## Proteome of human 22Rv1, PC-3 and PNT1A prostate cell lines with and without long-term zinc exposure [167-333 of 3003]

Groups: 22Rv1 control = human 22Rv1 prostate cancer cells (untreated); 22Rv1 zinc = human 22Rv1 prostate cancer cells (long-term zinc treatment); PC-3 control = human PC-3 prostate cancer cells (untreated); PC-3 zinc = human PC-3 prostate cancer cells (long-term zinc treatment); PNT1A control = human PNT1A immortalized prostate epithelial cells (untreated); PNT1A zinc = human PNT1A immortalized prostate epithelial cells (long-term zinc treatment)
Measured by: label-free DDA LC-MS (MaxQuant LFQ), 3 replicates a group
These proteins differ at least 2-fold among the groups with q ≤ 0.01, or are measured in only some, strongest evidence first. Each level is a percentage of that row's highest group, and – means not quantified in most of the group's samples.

| symbol | accession | protein name | 22Rv1 control | 22Rv1 zinc | PC-3 control | PC-3 zinc | PNT1A control | PNT1A zinc |
| --- | --- | --- | --- | --- | --- | --- | --- | --- |
| GSTM3 | P21266 | Glutathione S-transferase Mu 3 | 10 | 4 | 76 | 100 | 36 | 25 |
| PTK7 | Q13308 | Inactive tyrosine-protein kinase 7 | 15 | 3 | 7 | 10 | 100 | 44 |
| ATP6V0A1 | Q93050 | V-type proton ATPase 116 kDa subunit a 1 | 69 | 100 | 2 | – | 37 | 42 |
| CRTAP | O75718 | Cartilage-associated protein | 6 | 4 | 47 | 20 | 77 | 100 |
| ADK | P55263 | Adenosine kinase | 21 | 20 | 98 | 100 | 12 | 23 |
| GLRX | P35754 | Glutaredoxin-1 | 6 | 10 | 100 | 53 | 40 | 29 |
| ITGB1 | P05556 | Integrin beta-1 | 8 | 10 | 100 | 62 | 36 | 32 |
| ESD | P10768 | S-formylglutathione hydrolase | 100 | 77 | 81 | 58 | 36 | 3 |
| S100A16 | Q96FQ6 | Protein S100-A16 | – | 5 | 73 | 100 | 21 | 25 |
| ITM2B | Q9Y287 | Integral membrane protein 2B | 2 | 100 | 3 | <1 | 11 | 2 |
| DECR2 | Q9NUI1 | Peroxisomal 2,4-dienoyl-CoA reductase [(3E)-enoyl-CoA-producing] | 100 | 80 | <1 | <1 | – | 1 |
| CTH | P32929 | Cystathionine gamma-lyase | <1 | – | 100 | 2 | – | 2 |
| PNPLA6 | Q8IY17 | Patatin-like phospholipase domain-containing protein 6 | 30 | 18 | 100 | 54 | 8 | 5 |
| SEPTIN10 | Q9P0V9 | Septin-10 | 5 | 3 | 98 | 47 | 100 | 90 |
| MSN | P26038 | Moesin | 11 | 10 | 100 | 59 | 68 | 60 |
| GFPT2 | O94808 | Glutamine--fructose-6-phosphate aminotransferase [isomerizing] 2 | 3 | 1 | 1 | – | 100 | 20 |
| FKBP5 | Q13451 | Peptidyl-prolyl cis-trans isomerase FKBP5 | 86 | 100 | 5 | 6 | 26 | 23 |
| HK1 | P19367 | Hexokinase-1 | 24 | 13 | 100 | 95 | 21 | 42 |
| EPHX2 | P34913 | Bifunctional epoxide hydrolase 2 | 100 | 69 | 15 | 27 | 7 | 6 |
| IQGAP1 | P46940 | Ras GTPase-activating-like protein IQGAP1 | 17 | 15 | 58 | 61 | 100 | 81 |
| EPHA3 | P29320 | Ephrin type-A receptor 3 | 22 | 100 | 1 | 2 | 2 | – |
| MTARC1 | Q5VT66 | Mitochondrial amidoxime-reducing component 1 | 100 | 28 | 43 | 12 | 3 | – |
| PALLD | Q8WX93 | Palladin | 3 | – | 65 | 52 | 100 | 36 |
| INPP4B | O15327 | Inositol polyphosphate 4-phosphatase type II | 6 | 6 | 4 | 100 | 4 | 4 |
| UBE2L6 | O14933 | Ubiquitin/ISG15-conjugating enzyme E2 L6 | 1 | – | 11 | 27 | 100 | 83 |
| DHTKD1 | Q96HY7 | 2-oxoadipate dehydrogenase complex component E1 | 100 | 75 | 5 | 16 | 14 | 23 |
| EPPK1 | P58107 | Epiplakin | 47 | 55 | 12 | 100 | 9 | 3 |
| RDH11 | Q8TC12 | Retinol dehydrogenase 11 | 100 | 29 | 27 | 27 | 12 | 16 |
| CBR1 | P16152 | Carbonyl reductase [NADPH] 1 | 35 | 48 | 100 | 85 | 15 | 10 |
| SUOX | P51687 | Sulfite oxidase, mitochondrial | 100 | 76 | 2 | – | 2 | – |
| STRBP | Q96SI9 | Spermatid perinuclear RNA-binding protein | 99 | 99 | 8 | 5 | 100 | 70 |
| ASMTL | O95671 | Probable bifunctional dTTP/UTP pyrophosphatase/methyltransferase protein | 100 | 56 | 18 | 6 | 3 | 13 |
| SQOR | Q9Y6N5 | Sulfide:quinone oxidoreductase, mitochondrial | 7 | 12 | 100 | 76 | 33 | 28 |
| TEX264 | Q9Y6I9 | Testis-expressed protein 264 | 45 | 100 | 27 | 26 | 7 | 8 |
| GFUS | Q13630 | GDP-L-fucose synthase | 26 | 30 | 64 | 100 | 19 | 9 |
| FERMT2 | Q96AC1 | Fermitin family homolog 2 | 9 | 8 | 100 | 54 | 63 | 41 |
| SCO2 | O43819 | Protein SCO2 homolog, mitochondrial | 100 | 56 | 4 | 1 | 2 | 2 |
| CAT | P04040 | Catalase | 85 | 100 | 52 | 25 | 5 | 9 |
| ICAM1 | P05362 | Intercellular adhesion molecule 1 | 3 | 3 | 20 | 100 | 79 | 31 |
| RAB32 | Q13637 | Ras-related protein Rab-32 | 12 | 5 | 33 | 100 | 54 | 58 |
| ALDH2 | P05091 | Aldehyde dehydrogenase, mitochondrial | 3 | – | 6 | – | 100 | 60 |
| THY1 | P04216 | Thy-1 membrane glycoprotein | – | 4 | – | – | 79 | 100 |
| OAS3 | Q9Y6K5 | 2'-5'-oligoadenylate synthase 3 | 2 | 6 | 39 | 100 | 89 | 76 |
| LACTB2 | Q53H82 | Endoribonuclease LACTB2 | 61 | 76 | 73 | 100 | 11 | 23 |
| YBX2 | Q9Y2T7 | Y-box-binding protein 2 | 26 | 100 | – | – | 3 | 2 |
| EHD1 | Q9H4M9 | EH domain-containing protein 1 | 15 | 16 | 100 | 74 | 57 | 64 |
| IPO4 | Q8TEX9 | Importin-4 | 29 | 7 | 100 | 48 | 27 | 38 |
| ZYX | Q15942 | Zyxin | 8 | 7 | 100 | 93 | 35 | 42 |
| IGF2BP2 | Q9Y6M1 | Insulin-like growth factor 2 mRNA-binding protein 2 | 3 | 4 | 100 | 45 | 41 | 57 |
| TRMT5 | Q32P41 | tRNA (guanine(37)-N(1))-methyltransferase | 20 | 9 | 46 | 100 | 19 | 17 |
| PDLIM1 | O00151 | PDZ and LIM domain protein 1 | 9 | 12 | 100 | 51 | 34 | 60 |
| HLA-B | P01889 | HLA class I histocompatibility antigen, B alpha chain | 25 | 5 | 9 | 19 | 100 | 63 |
| ANTXR2 | P58335 | Anthrax toxin receptor 2 | 3 | 10 | 100 | 10 | 2 | – |
| PAPSS1 | O43252 | Bifunctional 3'-phosphoadenosine 5'-phosphosulfate synthase 1 | 100 | 56 | 22 | 21 | 19 | 13 |
| FOLH1/FOLH1B | Q04609 | Glutamate carboxypeptidase 2 | 100 | 3 | – | – | – | – |
| ADGRE5 | P48960 | Adhesion G protein-coupled receptor E5 | 5 | 5 | 76 | 100 | 32 | 14 |
| PYCARD | Q9ULZ3 | Apoptosis-associated speck-like protein containing a CARD | – | – | 4 | 13 | 69 | 100 |
| NUDT1 | P36639 | Oxidized purine nucleoside triphosphate hydrolase | 72 | 79 | 4 | 17 | 100 | 84 |
| SERPINB8 | P50452 | Serpin B8 | – | 3 | 100 | 62 | 5 | 16 |
| SEC24C | P53992 | Protein transport protein Sec24C | 21 | 19 | 88 | 100 | 16 | 25 |
| GBP2 | P32456 | Guanylate-binding protein 2 | 10 | 5 | 6 | 13 | 100 | 28 |
| ACAA1 | P09110 | 3-ketoacyl-CoA thiolase, peroxisomal | 100 | 81 | 62 | 79 | 10 | 12 |
| TRIP10 | Q15642 | Cdc42-interacting protein 4 | – | 6 | 68 | 100 | 28 | 36 |
| SPTBN1 | Q01082 | Spectrin beta chain, non-erythrocytic 1 | 19 | 16 | 99 | 85 | 100 | 79 |
| HEBP2 | Q9Y5Z4 | Heme-binding protein 2 | 100 | 33 | 10 | 16 | 10 | 10 |
| QKI | Q96PU8 | KH domain-containing RNA-binding protein QKI | 7 | 6 | 63 | 100 | 85 | 47 |
| EGFR | P00533 | Epidermal growth factor receptor | 100 | 11 | 16 | 33 | 35 | 29 |
| COQ5 | Q5HYK3 | 2-methoxy-6-polyprenyl-1,4-benzoquinol methylase, mitochondrial | 74 | 100 | 14 | 24 | 3 | 8 |
| EHD4 | Q9H223 | EH domain-containing protein 4 | 9 | 18 | 100 | 55 | 94 | 84 |
| TRMT1 | Q9NXH9 | tRNA (guanine(26)-N(2))-dimethyltransferase | 12 | 16 | 90 | 100 | 46 | 30 |
| TMEM205 | Q6UW68 | Transmembrane protein 205 | 62 | 100 | 51 | 65 | 8 | 16 |
| CAMK2G | Q13555 | Calcium/calmodulin-dependent protein kinase type II subunit gamma | 16 | 15 | 100 | 87 | 14 | 25 |
| SPART | Q8N0X7 | Spartin | – | 3 | 3 | 4 | 100 | 30 |
| EPM2AIP1 | Q7L775 | EPM2A-interacting protein 1 | 100 | 90 | 17 | 10 | 24 | 22 |
| TK1 | P04183 | Thymidine kinase, cytosolic | 10 | 8 | 14 | 5 | 87 | 100 |
| ARHGEF1 | Q92888 | Rho guanine nucleotide exchange factor 1 | 6 | 6 | 100 | 74 | 32 | 35 |
| TXN | P10599 | Thioredoxin | 23 | 26 | 16 | 23 | 100 | 96 |
| PLIN3 | O60664 | Perilipin-3 | 19 | 12 | 100 | 64 | 61 | 83 |
| STING1 | Q86WV6 | Stimulator of interferon genes protein | – | – | 2 | – | 100 | 49 |
| TPD52 | P55327 | Tumor protein D52 | 29 | 43 | 80 | 100 | 16 | 15 |
| TAP1 | Q03518 | Antigen peptide transporter 1 | 5 | 8 | 20 | 37 | 100 | 56 |
| OCIAD2 | Q56VL3 | OCIA domain-containing protein 2 | 14 | 10 | 88 | 100 | 48 | 37 |
| FKBP9 | O95302 | Peptidyl-prolyl cis-trans isomerase FKBP9 | – | 5 | 25 | 25 | 100 | 28 |
| MPRIP | Q6WCQ1 | Myosin phosphatase Rho-interacting protein | 28 | 11 | 87 | 100 | 69 | 83 |
| IMPDH2 | P12268 | Inosine-5'-monophosphate dehydrogenase 2 | 70 | 100 | 65 | 43 | 14 | 18 |
| MYO1B | O43795 | Unconventional myosin-Ib | 12 | 18 | 49 | 100 | 65 | 52 |
| RABGAP1 | Q9Y3P9 | Rab GTPase-activating protein 1 | 8 | 21 | 17 | 20 | 100 | 86 |
| VDAC2 | P45880 | Non-selective voltage-gated ion channel VDAC2 | 31 | 34 | 94 | 100 | 16 | 25 |
| PPIF | P30405 | Peptidyl-prolyl cis-trans isomerase F, mitochondrial | 22 | 25 | 45 | 100 | 12 | 27 |
| L3HYPDH | Q96EM0 | Trans-3-hydroxy-L-proline dehydratase | – | – | 50 | 100 | 6 | 6 |
| ARHGEF16 | Q5VV41 | Rho guanine nucleotide exchange factor 16 | 100 | 81 | 4 | 63 | 7 | 5 |
| DHRS7 | Q9Y394 | Dehydrogenase/reductase SDR family member 7 | 28 | 18 | 37 | 100 | 10 | 15 |
| ARSA | P15289 | Arylsulfatase A | 36 | 100 | 5 | 12 | 6 | 19 |
| S100A11 | P31949 | Protein S100-A11 | 13 | 7 | 44 | 100 | 32 | 37 |
| PGM1 | P36871 | Phosphoglucomutase-1 | 16 | 13 | 64 | 100 | 26 | 35 |
| PARP14 | Q460N5 | Protein mono-ADP-ribosyltransferase PARP14 | 17 | 7 | 30 | 48 | 100 | 76 |
| CDCP1 | Q9H5V8 | CUB domain-containing protein 1 | 5 | 5 | 100 | 19 | 10 | 9 |
| NIPSNAP3A | Q9UFN0 | Protein NipSnap homolog 3A | 73 | 100 | 21 | 14 | 12 | 19 |
| PSMB8 | P28062 | Proteasome subunit beta type-8 | 7 | – | 16 | 48 | 100 | 87 |
| DNM1 | Q05193 | Dynamin-1 | 5 | – | 19 | 4 | 60 | 100 |
| ZBTB10 | Q96DT7 | Zinc finger and BTB domain-containing protein 10 | 100 | 54 | 2 | 6 | – | – |
| CTSC | P53634 | Dipeptidyl peptidase 1 | 7 | 7 | 45 | 100 | 11 | 27 |
| SPTAN1 | Q13813 | Spectrin alpha chain, non-erythrocytic 1 | 23 | 20 | 100 | 89 | 100 | 79 |
| UHRF1 | Q96T88 | E3 ubiquitin-protein ligase UHRF1 | 13 | 6 | 3 | 5 | 100 | 94 |
| PLEKHA6 | Q9Y2H5 | Pleckstrin homology domain-containing family A member 6 | 100 | 65 | 8 | 2 | 4 | – |
| TACC1 | O75410 | Transforming acidic coiled-coil-containing protein 1 | 17 | 11 | 100 | 84 | 83 | 85 |
| MYADM | Q96S97 | Myeloid-associated differentiation marker | 7 | 20 | 100 | 87 | 47 | 61 |
| TMEM59 | Q9BXS4 | Transmembrane protein 59 | 1 | 100 | – | <1 | 1 | – |
| APLP2 | Q06481 | Amyloid beta precursor like protein 2 | 7 | 100 | 9 | 9 | 6 | 4 |
| PMS2 | P54278 | Mismatch repair endonuclease PMS2 | 100 | 83 | 5 | 7 | 7 | 5 |
| GOLGA4 | Q13439 | Golgin subfamily A member 4 | 20 | 12 | 100 | 91 | 8 | 8 |
| PRXL2A | Q9BRX8 | Peroxiredoxin-like 2A | 50 | 100 | – | – | 11 | 24 |
| PTGR2 | Q8N8N7 | Prostaglandin reductase 2 | 81 | 100 | 46 | 33 | 8 | 12 |
| THBS1 | P07996 | Thrombospondin-1 | 3 | 72 | 1 | 100 | 7 | 7 |
| STAT3 | P40763 | Signal transducer and activator of transcription 3 | 13 | 11 | – | – | 100 | 89 |
| PRDX4 | Q13162 | Peroxiredoxin-4 | 76 | 100 | 70 | 87 | 17 | 31 |
| APOBEC3C | Q9NRW3 | DNA dC->dU-editing enzyme APOBEC-3C | – | – | 98 | 100 | 13 | 18 |
| CRIP2 | P52943 | Cysteine-rich protein 2 | 25 | 9 | 100 | 81 | 83 | 61 |
| UNC13B | O14795 | Protein unc-13 homolog B | 100 | 63 | – | 3 | 24 | 14 |
| HERC4 | Q5GLZ8 | Probable E3 ubiquitin-protein ligase HERC4 | 12 | 12 | 53 | 100 | 6 | 17 |
| ATAD3A | Q9NVI7 | ATPase family AAA domain-containing protein 3A | 50 | 57 | 100 | 79 | 19 | 24 |
| SIPA1L1 | O43166 | Signal-induced proliferation-associated 1-like protein 1 | – | 3 | 36 | 100 | 2 | – |
| DECR1 | Q16698 | 2,4-dienoyl-CoA reductase [(3E)-enoyl-CoA-producing], mitochondrial | 80 | 71 | 94 | 100 | 15 | 22 |
| CPNE1 | Q99829 | Copine-1 | 17 | 19 | 100 | 90 | 71 | 72 |
| TFRC | P02786 | Transferrin receptor protein 1 | 12 | 100 | 32 | 41 | 17 | 9 |
| FAM83H | Q6ZRV2 | Protein FAM83H | 21 | 26 | 36 | 100 | 25 | 10 |
| TUBB6 | Q9BUF5 | Tubulin beta-6 chain | 22 | 29 | 16 | 14 | 70 | 100 |
| DCXR | Q7Z4W1 | L-xylulose reductase | 100 | 73 | 14 | 12 | 23 | 26 |
| FABP5 | Q01469 | Fatty acid-binding protein 5 | 62 | 20 | 100 | 69 | 4 | 6 |
| CACNA2D1 | P54289 | Voltage-dependent calcium channel subunit alpha-2/delta-1 | 3 | 100 | – | – | – | – |
| LANCL2 | Q9NS86 | LanC-like protein 2 | 15 | 8 | 11 | 26 | 100 | 63 |
| UBE2E2 | Q96LR5 | Ubiquitin-conjugating enzyme E2 E2 | 100 | 89 | 65 | 87 | 23 | 15 |
| B2M | P61769 | Beta-2-microglobulin | 5 | 11 | 13 | 12 | 100 | 32 |
| BID | P55957 | BH3-interacting domain death agonist | 19 | 11 | 33 | 55 | 100 | 97 |
| RAC2 | P15153 | Ras-related C3 botulinum toxin substrate 2 | 4 | 5 | 100 | 19 | 17 | 41 |
| TPD52L2 | O43399 | Tumor protein D54 | 18 | 21 | 100 | 90 | 59 | 57 |
| ZNF24 | P17028 | Zinc finger protein 24 | 94 | 100 | 6 | 3 | 4 | 6 |
| PTPRF | P10586 | Receptor-type tyrosine-protein phosphatase F | 14 | 100 | 3 | – | 8 | 28 |
| DHRS2 | Q13268 | Dehydrogenase/reductase SDR family member 2, mitochondrial | 17 | 100 | – | 2 | <1 | 2 |
| ANXA11 | P50995 | Annexin A11 | 20 | 23 | 95 | 100 | 26 | 28 |
| NT5DC2 | Q9H857 | 5'-nucleotidase domain-containing protein 2 | 100 | 83 | 61 | 28 | 10 | 20 |
| DHCR24 | Q15392 | Delta(24)-sterol reductase | 20 | 68 | 6 | 4 | 73 | 100 |
| ADD3 | Q9UEY8 | Gamma-adducin | 48 | 64 | 14 | 6 | 100 | 28 |
| ARHGAP29 | Q52LW3 | Rho GTPase-activating protein 29 | 3 | – | 100 | 31 | 5 | 10 |
| LRRC20 | Q8TCA0 | Leucine-rich repeat-containing protein 20 | 9 | 7 | 100 | 43 | 4 | 20 |
| NCAPG2 | Q86XI2 | Condensin-2 complex subunit G2 | 37 | 26 | 6 | 16 | 92 | 100 |
| MMAB | Q96EY8 | Corrinoid adenosyltransferase MMAB | 100 | 94 | 16 | 13 | 17 | 18 |
| GSDMD | P57764 | Gasdermin-D | 10 | 40 | 100 | 80 | 26 | 26 |
| ARFGEF3 | Q5TH69 | Brefeldin A-inhibited guanine nucleotide-exchange protein 3 | 100 | 68 | 4 | 12 | – | – |
| PDIA4 | P13667 | Protein disulfide-isomerase A4 | 100 | 97 | 38 | 37 | 23 | 25 |
| LAMC1 | P11047 | Laminin subunit gamma-1 | 3 | 2 | 6 | 6 | 100 | 35 |
| GGCT | O75223 | Gamma-glutamylcyclotransferase | 90 | 100 | 21 | 45 | 20 | 18 |
| EPCAM | P16422 | Epithelial cell adhesion molecule | 74 | 86 | 9 | 100 | – | – |
| XPC | Q01831 | DNA repair protein complementing XP-C cells | 100 | 88 | 20 | 9 | 5 | – |
| ENO2 | P09104 | Gamma-enolase | 100 | 90 | 40 | 14 | 30 | 30 |
| HSP90B1 | P14625 | Endoplasmin | 100 | 88 | 39 | 32 | 28 | 22 |
| LMAN1 | P49257 | Protein ERGIC-53 | 20 | 20 | 100 | 95 | 34 | 28 |
| APEH | P13798 | Acylamino-acid-releasing enzyme | 92 | 81 | 100 | 75 | 21 | 25 |
| PATJ | Q8NI35 | InaD-like protein | 6 | 19 | 5 | 100 | 21 | 12 |
| UNC119B | A6NIH7 | Protein unc-119 homolog B | 100 | 56 | 7 | 12 | 13 | 16 |
| SEPTIN9 | Q9UHD8 | Septin-9 | 16 | 17 | 100 | 54 | 79 | 95 |
| PPA1 | Q15181 | Inorganic pyrophosphatase | 31 | 34 | 63 | 100 | 20 | 31 |
| PPA2 | Q9H2U2 | Inorganic pyrophosphatase 2, mitochondrial | 100 | 91 | 40 | 54 | 17 | 17 |
| ACOT7 | O00154 | Cytosolic acyl coenzyme A thioester hydrolase | 17 | 21 | 100 | 55 | 26 | 40 |
| ALCAM | Q13740 | CD166 antigen | 28 | 100 | 9 | 15 | 8 | 3 |
| TMT1B | Q6UX53 | Thiol S-methyltransferase TMT1B | 50 | 100 | 16 | 26 | 8 | 12 |
| QNG1 | Q5T6V5 | Queuosine 5'-phosphate N-glycosylase/hydrolase | 76 | 100 | 19 | 4 | – | 4 |